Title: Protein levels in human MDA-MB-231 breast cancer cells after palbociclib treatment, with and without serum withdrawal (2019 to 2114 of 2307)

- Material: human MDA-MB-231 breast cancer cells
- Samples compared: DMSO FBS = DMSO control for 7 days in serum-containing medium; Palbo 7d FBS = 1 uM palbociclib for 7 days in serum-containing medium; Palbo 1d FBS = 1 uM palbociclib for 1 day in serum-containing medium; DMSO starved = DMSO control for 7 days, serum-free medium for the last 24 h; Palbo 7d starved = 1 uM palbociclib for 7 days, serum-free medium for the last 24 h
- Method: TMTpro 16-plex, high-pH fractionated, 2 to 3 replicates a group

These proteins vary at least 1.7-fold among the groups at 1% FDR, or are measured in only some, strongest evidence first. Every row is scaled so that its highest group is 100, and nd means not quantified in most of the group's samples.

- ANTXR2 (Anthrax toxin receptor 2) [P58335]	DMSO FBS = 83, Palbo 7d FBS = 100, Palbo 1d FBS = 56, DMSO starved = 79, Palbo 7d starved = 65
- RAB4A (Ras-related protein Rab-4A) [P20338]	DMSO FBS = 57, Palbo 7d FBS = 100, Palbo 1d FBS = 61, DMSO starved = 59, Palbo 7d starved = 90
- RBMX (RNA-binding motif protein, X chromosome) [P38159]	DMSO FBS = 100, Palbo 7d FBS = 47, Palbo 1d FBS = 85, DMSO starved = 91, Palbo 7d starved = 52
- RFK (Riboflavin kinase) [Q969G6]	DMSO FBS = 100, Palbo 7d FBS = 61, Palbo 1d FBS = 96, DMSO starved = 77, Palbo 7d starved = 57
- GPN3 (GPN-loop GTPase 3) [Q9UHW5]	DMSO FBS = 100, Palbo 7d FBS = 54, Palbo 1d FBS = 97, DMSO starved = 82, Palbo 7d starved = 55
- EIF4A1 (Eukaryotic initiation factor 4A-I) [P60842]	DMSO FBS = 91, Palbo 7d FBS = 54, Palbo 1d FBS = 100, DMSO starved = 78, Palbo 7d starved = 57
- SLC7A6 (Y+L amino acid transporter 2) [Q92536]	DMSO FBS = 66, Palbo 7d FBS = 100, Palbo 1d FBS = 58, DMSO starved = 55, Palbo 7d starved = 84
- HMGA1 (High mobility group protein HMG-I/HMG-Y) [P17096]	DMSO FBS = 88, Palbo 7d FBS = 49, Palbo 1d FBS = 97, DMSO starved = 100, Palbo 7d starved = 59
- LIFR (Leukemia inhibitory factor receptor) [P42702]	DMSO FBS = 55, Palbo 7d FBS = 100, Palbo 1d FBS = 45, DMSO starved = 66, Palbo 7d starved = 73
- HNRNPA1 (Heterogeneous nuclear ribonucleoprotein A1) [P09651]	DMSO FBS = 100, Palbo 7d FBS = 45, Palbo 1d FBS = 82, DMSO starved = 89, Palbo 7d starved = 48
- RBBP7 (Histone-binding protein RBBP7) [Q16576]	DMSO FBS = 95, Palbo 7d FBS = 43, Palbo 1d FBS = 80, DMSO starved = 100, Palbo 7d starved = 44
- SUCLG2 (Succinate--CoA ligase [GDP-forming] subunit beta, mitochondrial) [Q96I99]	DMSO FBS = 56, Palbo 7d FBS = 95, Palbo 1d FBS = 55, DMSO starved = 56, Palbo 7d starved = 100
- PIP5K1A (Phosphatidylinositol 4-phosphate 5-kinase type-1 alpha) [Q99755]	DMSO FBS = 100, Palbo 7d FBS = 70, Palbo 1d FBS = 99, DMSO starved = 77, Palbo 7d starved = 56
- MBD1 (Methyl-CpG-binding domain protein 1) [Q9UIS9]	DMSO FBS = 83, Palbo 7d FBS = 56, Palbo 1d FBS = 85, DMSO starved = 100, Palbo 7d starved = 62
- GPBP1 (Vasculin) [Q86WP2]	DMSO FBS = 99, Palbo 7d FBS = 57, Palbo 1d FBS = 82, DMSO starved = 100, Palbo 7d starved = 61
- SLC29A1 (Equilibrative nucleoside transporter 1) [Q99808]	DMSO FBS = 100, Palbo 7d FBS = 63, Palbo 1d FBS = 77, DMSO starved = 73, Palbo 7d starved = 55
- THOC3 (THO complex subunit 3) [Q96J01]	DMSO FBS = 100, Palbo 7d FBS = 57, Palbo 1d FBS = 90, DMSO starved = 90, Palbo 7d starved = 64
- KANSL1 (KAT8 regulatory NSL complex subunit 1) [Q7Z3B3]	DMSO FBS = 95, Palbo 7d FBS = 58, Palbo 1d FBS = 73, DMSO starved = 100, Palbo 7d starved = 56
- CD40 (Tumor necrosis factor receptor superfamily member 5) [P25942]	DMSO FBS = 63, Palbo 7d FBS = 100, Palbo 1d FBS = 58, DMSO starved = 59, Palbo 7d starved = 91
- CHST11 (Carbohydrate sulfotransferase 11) [Q9NPF2]	DMSO FBS = 56, Palbo 7d FBS = 100, Palbo 1d FBS = 60, DMSO starved = 53, Palbo 7d starved = 68
- RRS1 (Ribosome biogenesis regulatory protein homolog) [Q15050]	DMSO FBS = 93, Palbo 7d FBS = 56, Palbo 1d FBS = 100, DMSO starved = 79, Palbo 7d starved = 59
- SF3B1 (Splicing factor 3B subunit 1) [O75533]	DMSO FBS = 100, Palbo 7d FBS = 57, Palbo 1d FBS = 98, DMSO starved = 96, Palbo 7d starved = 59
- YBX3 (Y-box-binding protein 3) [P16989]	DMSO FBS = 81, Palbo 7d FBS = 57, Palbo 1d FBS = 100, DMSO starved = 77, Palbo 7d starved = 55
- OSTM1 (Osteopetrosis-associated transmembrane protein 1) [Q86WC4]	DMSO FBS = 58, Palbo 7d FBS = 100, Palbo 1d FBS = 60, DMSO starved = 55, Palbo 7d starved = 95
- ITPKC (Inositol-trisphosphate 3-kinase C) [Q96DU7]	DMSO FBS = 53, Palbo 7d FBS = 95, Palbo 1d FBS = 69, DMSO starved = 56, Palbo 7d starved = 100
- PRDM15 (PR domain zinc finger protein 15) [P57071]	DMSO FBS = 100, Palbo 7d FBS = 50, Palbo 1d FBS = 78, DMSO starved = 89, Palbo 7d starved = 51
- GOLGA7 (Golgin subfamily A member 7) [Q7Z5G4]	DMSO FBS = 63, Palbo 7d FBS = 100, Palbo 1d FBS = 57, DMSO starved = 60, Palbo 7d starved = 80
- MEA1 (Male-enhanced antigen 1) [Q16626]	DMSO FBS = 100, Palbo 7d FBS = 58, Palbo 1d FBS = 86, DMSO starved = 96, Palbo 7d starved = 55
- B4GALT1 (Beta-1,4-galactosyltransferase 1) [P15291]	DMSO FBS = 55, Palbo 7d FBS = 100, Palbo 1d FBS = 61, DMSO starved = 55, Palbo 7d starved = 87
- POLR2L (DNA-directed RNA polymerases I, II, and III subunit RPABC5) [P62875]	DMSO FBS = 100, Palbo 7d FBS = 54, Palbo 1d FBS = 89, DMSO starved = 86, Palbo 7d starved = 57
- PSMG2 (Proteasome assembly chaperone 2) [Q969U7]	DMSO FBS = 100, Palbo 7d FBS = 56, Palbo 1d FBS = 90, DMSO starved = 85, Palbo 7d starved = 57
- LETM1 (Mitochondrial proton/calcium exchanger protein) [O95202]	DMSO FBS = 58, Palbo 7d FBS = 100, Palbo 1d FBS = 61, DMSO starved = 54, Palbo 7d starved = 99
- MTRES1 (Mitochondrial transcription rescue factor 1) [Q9P0P8]	DMSO FBS = 57, Palbo 7d FBS = 91, Palbo 1d FBS = 58, DMSO starved = 65, Palbo 7d starved = 100
- MT2A (Metallothionein-2) [P02795]	DMSO FBS = 75, Palbo 7d FBS = 56, Palbo 1d FBS = 76, DMSO starved = 100, Palbo 7d starved = 53
- BMP1 (Bone morphogenetic protein 1) [P13497]	DMSO FBS = 39, Palbo 7d FBS = 79, Palbo 1d FBS = 37, DMSO starved = 57, Palbo 7d starved = 100
- TMCO6 (Transmembrane and coiled-coil domain-containing protein 6) [Q96DC7]	DMSO FBS = 100, Palbo 7d FBS = 57, Palbo 1d FBS = 94, DMSO starved = 99, Palbo 7d starved = 57
- ITFG1 (T-cell immunomodulatory protein) [Q8TB96]	DMSO FBS = 54, Palbo 7d FBS = 100, Palbo 1d FBS = 52, DMSO starved = 60, Palbo 7d starved = 85
- FCGRT (IgG receptor FcRn large subunit p51) [P55899]	DMSO FBS = 55, Palbo 7d FBS = 100, Palbo 1d FBS = 57, DMSO starved = 62, Palbo 7d starved = 78
- NABP1 (SOSS complex subunit B2) [Q96AH0]	DMSO FBS = 100, Palbo 7d FBS = 70, Palbo 1d FBS = 85, DMSO starved = 67, Palbo 7d starved = 52
- ANKRD11 (Ankyrin repeat domain-containing protein 11) [Q6UB99]	DMSO FBS = 98, Palbo 7d FBS = 59, Palbo 1d FBS = 82, DMSO starved = 100, Palbo 7d starved = 57
- ZNF33B (Zinc finger protein 33B) [Q06732]	DMSO FBS = 89, Palbo 7d FBS = 53, Palbo 1d FBS = 90, DMSO starved = 100, Palbo 7d starved = 64
- ZNF106 (Zinc finger protein 106) [Q9H2Y7]	DMSO FBS = 100, Palbo 7d FBS = 55, Palbo 1d FBS = 82, DMSO starved = 91, Palbo 7d starved = 60
- CTDSPL (CTD small phosphatase-like protein) [O15194]	DMSO FBS = 59, Palbo 7d FBS = 100, Palbo 1d FBS = 57, DMSO starved = 70, Palbo 7d starved = 81
- P4HB (Protein disulfide-isomerase) [P07237]	DMSO FBS = 48, Palbo 7d FBS = 94, Palbo 1d FBS = 47, DMSO starved = 46, Palbo 7d starved = 100
- CYBA (Cytochrome b-245 light chain) [P13498]	DMSO FBS = 56, Palbo 7d FBS = 100, Palbo 1d FBS = 73, DMSO starved = 63, Palbo 7d starved = 97
- UBE2D3 (Ubiquitin-conjugating enzyme E2 D3) [P61077]	DMSO FBS = 100, Palbo 7d FBS = 57, Palbo 1d FBS = 97, DMSO starved = 86, Palbo 7d starved = 58
- RCSD1 (CapZ-interacting protein) [Q6JBY9]	DMSO FBS = 81, Palbo 7d FBS = 57, Palbo 1d FBS = 74, DMSO starved = 100, Palbo 7d starved = 68
- ZNF131 (Zinc finger protein 131) [P52739]	DMSO FBS = 100, Palbo 7d FBS = 54, Palbo 1d FBS = 86, DMSO starved = 93, Palbo 7d starved = 57
- AMMECR1 (Nuclear protein AMMECR1) [Q9Y4X0]	DMSO FBS = 96, Palbo 7d FBS = 58, Palbo 1d FBS = 100, DMSO starved = 81, Palbo 7d starved = 52
- B4GAT1 (Beta-1,4-glucuronyltransferase 1) [O43505]	DMSO FBS = 53, Palbo 7d FBS = 88, Palbo 1d FBS = 66, DMSO starved = 59, Palbo 7d starved = 100
- PLD2 (Phospholipase D2) [O14939]	DMSO FBS = 56, Palbo 7d FBS = 100, Palbo 1d FBS = 65, DMSO starved = 69, Palbo 7d starved = 96
- RPL36 (Large ribosomal subunit protein eL36) [Q9Y3U8]	DMSO FBS = 98, Palbo 7d FBS = 56, Palbo 1d FBS = 100, DMSO starved = 83, Palbo 7d starved = 61
- MYBBP1A (Myb-binding protein 1A) [Q9BQG0]	DMSO FBS = 94, Palbo 7d FBS = 56, Palbo 1d FBS = 100, DMSO starved = 80, Palbo 7d starved = 58
- FKBP14 (Peptidyl-prolyl cis-trans isomerase FKBP14) [Q9NWM8]	DMSO FBS = 59, Palbo 7d FBS = 100, Palbo 1d FBS = 80, DMSO starved = 56, Palbo 7d starved = 92
- PINX1 (PIN2/TERF1-interacting telomerase inhibitor 1) [Q96BK5]	DMSO FBS = 100, Palbo 7d FBS = 54, Palbo 1d FBS = 93, DMSO starved = 84, Palbo 7d starved = 53
- DNAJC6 (Auxilin) [O75061]	DMSO FBS = 57, Palbo 7d FBS = 91, Palbo 1d FBS = 59, DMSO starved = 60, Palbo 7d starved = 100
- RNF11 (RING finger protein 11) [Q9Y3C5]	DMSO FBS = 55, Palbo 7d FBS = 100, Palbo 1d FBS = 58, DMSO starved = 56, Palbo 7d starved = 80
- ERG28 (Ergosterol biosynthetic protein 28 homolog) [Q9UKR5]	DMSO FBS = 57, Palbo 7d FBS = 100, Palbo 1d FBS = 58, DMSO starved = 76, Palbo 7d starved = 98
- IFNAR2 (Interferon alpha/beta receptor 2) [P48551]	DMSO FBS = 63, Palbo 7d FBS = 100, Palbo 1d FBS = 49, DMSO starved = 59, Palbo 7d starved = 78
- GLRX3 (Glutaredoxin-3) [O76003]	DMSO FBS = 100, Palbo 7d FBS = 55, Palbo 1d FBS = 96, DMSO starved = 84, Palbo 7d starved = 57
- PHF5A (PHD finger-like domain-containing protein 5A) [Q7RTV0]	DMSO FBS = 100, Palbo 7d FBS = 52, Palbo 1d FBS = 90, DMSO starved = 93, Palbo 7d starved = 55
- BCAP31 (B-cell receptor-associated protein 31) [P51572]	DMSO FBS = 59, Palbo 7d FBS = 96, Palbo 1d FBS = 63, DMSO starved = 54, Palbo 7d starved = 100
- FIRRM (FIGNL1-interacting regulator of recombination and mitosis) [Q9NSG2]	DMSO FBS = 100, Palbo 7d FBS = 53, Palbo 1d FBS = 71, DMSO starved = 94, Palbo 7d starved = 54
- RPS19 (Small ribosomal subunit protein eS19) [P39019]	DMSO FBS = 98, Palbo 7d FBS = 52, Palbo 1d FBS = 100, DMSO starved = 82, Palbo 7d starved = 61
- GRSF1 (G-rich sequence factor 1) [Q12849]	DMSO FBS = 100, Palbo 7d FBS = 60, Palbo 1d FBS = 90, DMSO starved = 87, Palbo 7d starved = 55
- TLL2 (Tolloid-like protein 2) [Q9Y6L7]	DMSO FBS = 49, Palbo 7d FBS = 100, Palbo 1d FBS = 46, DMSO starved = 57, Palbo 7d starved = 95
- TXNIP (Thioredoxin-interacting protein) [Q9H3M7]	DMSO FBS = 60, Palbo 7d FBS = 100, Palbo 1d FBS = 70, DMSO starved = 54, Palbo 7d starved = 71
- RSL24D1 (Probable ribosome biogenesis protein RLP24) [Q9UHA3]	DMSO FBS = 96, Palbo 7d FBS = 63, Palbo 1d FBS = 100, DMSO starved = 85, Palbo 7d starved = 57
- PAXIP1 (PAX-interacting protein 1) [Q6ZW49]	DMSO FBS = 100, Palbo 7d FBS = 60, Palbo 1d FBS = 74, DMSO starved = 92, Palbo 7d starved = 55
- HNRNPM (Heterogeneous nuclear ribonucleoprotein M) [P52272]	DMSO FBS = 100, Palbo 7d FBS = 56, Palbo 1d FBS = 94, DMSO starved = 93, Palbo 7d starved = 60
- CLCN7 (H(+)/Cl(-) exchange transporter 7) [P51798]	DMSO FBS = 58, Palbo 7d FBS = 100, Palbo 1d FBS = 57, DMSO starved = 60, Palbo 7d starved = 93
- JUND (Transcription factor JunD) [P17535]	DMSO FBS = 90, Palbo 7d FBS = 59, Palbo 1d FBS = 90, DMSO starved = 100, Palbo 7d starved = 56
- NSDHL (Sterol-4-alpha-carboxylate 3-dehydrogenase, decarboxylating) [Q15738]	DMSO FBS = 55, Palbo 7d FBS = 100, Palbo 1d FBS = 55, DMSO starved = 59, Palbo 7d starved = 87
- EHD3 (EH domain-containing protein 3) [Q9NZN3]	DMSO FBS = 51, Palbo 7d FBS = 88, Palbo 1d FBS = 70, DMSO starved = 66, Palbo 7d starved = 100
- PGPEP1 (Pyroglutamyl-peptidase 1) [Q9NXJ5]	DMSO FBS = 55, Palbo 7d FBS = 95, Palbo 1d FBS = 63, DMSO starved = 65, Palbo 7d starved = 100
- JARID2 (Protein Jumonji) [Q92833]	DMSO FBS = 77, Palbo 7d FBS = 51, Palbo 1d FBS = 100, DMSO starved = 74, Palbo 7d starved = 52
- CCNL2 (Cyclin-L2) [Q96S94]	DMSO FBS = 100, Palbo 7d FBS = 52, Palbo 1d FBS = 98, DMSO starved = 92, Palbo 7d starved = 56
- SRSF7 (Serine/arginine-rich splicing factor 7) [Q16629]	DMSO FBS = 100, Palbo 7d FBS = 47, Palbo 1d FBS = 83, DMSO starved = 86, Palbo 7d starved = 52
- RCBTB2 (RCC1 and BTB domain-containing protein 2) [O95199]	DMSO FBS = 46, Palbo 7d FBS = 79, Palbo 1d FBS = 53, DMSO starved = 63, Palbo 7d starved = 100
- DTWD1 (tRNA-uridine aminocarboxypropyltransferase 1) [Q8N5C7]	DMSO FBS = 89, Palbo 7d FBS = 82, Palbo 1d FBS = 100, DMSO starved = 89, Palbo 7d starved = 56
- RPL19 (Large ribosomal subunit protein eL19) [P84098]	DMSO FBS = 100, Palbo 7d FBS = 56, Palbo 1d FBS = 96, DMSO starved = 81, Palbo 7d starved = 61
- LAPTM4A (Lysosomal-associated transmembrane protein 4A) [Q15012]	DMSO FBS = 50, Palbo 7d FBS = 100, Palbo 1d FBS = 43, DMSO starved = 56, Palbo 7d starved = 78
- CTC1 (CST complex subunit CTC1) [Q2NKJ3]	DMSO FBS = 100, Palbo 7d FBS = 53, Palbo 1d FBS = 97, DMSO starved = 90, Palbo 7d starved = 53
- KRI1 (Protein KRI1 homolog) [Q8N9T8]	DMSO FBS = 90, Palbo 7d FBS = 53, Palbo 1d FBS = 100, DMSO starved = 90, Palbo 7d starved = 55
- OXCT1 (Succinyl-CoA:3-ketoacid coenzyme A transferase 1, mitochondrial) [P55809]	DMSO FBS = 55, Palbo 7d FBS = 100, Palbo 1d FBS = 43, DMSO starved = 51, Palbo 7d starved = 92
- ABCE1 (ATP-binding cassette sub-family E member 1) [P61221]	DMSO FBS = 94, Palbo 7d FBS = 58, Palbo 1d FBS = 100, DMSO starved = 78, Palbo 7d starved = 59
- LIMD2 (LIM domain-containing protein 2) [Q9BT23]	DMSO FBS = 86, Palbo 7d FBS = 54, Palbo 1d FBS = 100, DMSO starved = 95, Palbo 7d starved = 57
- NFATC2 (Nuclear factor of activated T-cells, cytoplasmic 2) [Q13469]	DMSO FBS = 100, Palbo 7d FBS = 56, Palbo 1d FBS = 83, DMSO starved = 89, Palbo 7d starved = 54
- ZDHHC13 (Palmitoyltransferase ZDHHC13) [Q8IUH4]	DMSO FBS = 67, Palbo 7d FBS = 100, Palbo 1d FBS = 56, DMSO starved = 66, Palbo 7d starved = 81
- CKS2 (Cyclin-dependent kinases regulatory subunit 2) [P33552]	DMSO FBS = 100, Palbo 7d FBS = 49, Palbo 1d FBS = 63, DMSO starved = 95, Palbo 7d starved = 59
- SPA17 (Sperm surface protein Sp17) [Q15506]	DMSO FBS = 100, Palbo 7d FBS = 49, Palbo 1d FBS = 78, DMSO starved = 90, Palbo 7d starved = 61
- COMMD6 (COMM domain-containing protein 6) [Q7Z4G1]	DMSO FBS = 76, Palbo 7d FBS = 60, Palbo 1d FBS = 73, DMSO starved = 100, Palbo 7d starved = 56
- MBNL2 (Muscleblind-like protein 2) [Q5VZF2]	DMSO FBS = 57, Palbo 7d FBS = 76, Palbo 1d FBS = 73, DMSO starved = 74, Palbo 7d starved = 100
- SLC25A24 (Mitochondrial adenyl nucleotide antiporter SLC25A24) [Q6NUK1]	DMSO FBS = 57, Palbo 7d FBS = 95, Palbo 1d FBS = 53, DMSO starved = 57, Palbo 7d starved = 100
- CIRBP (Cold-inducible RNA-binding protein) [Q14011]	DMSO FBS = 96, Palbo 7d FBS = 54, Palbo 1d FBS = 96, DMSO starved = 100, Palbo 7d starved = 64
- STBD1 (Starch-binding domain-containing protein 1) [O95210]	DMSO FBS = 58, Palbo 7d FBS = 100, Palbo 1d FBS = 56, DMSO starved = 61, Palbo 7d starved = 88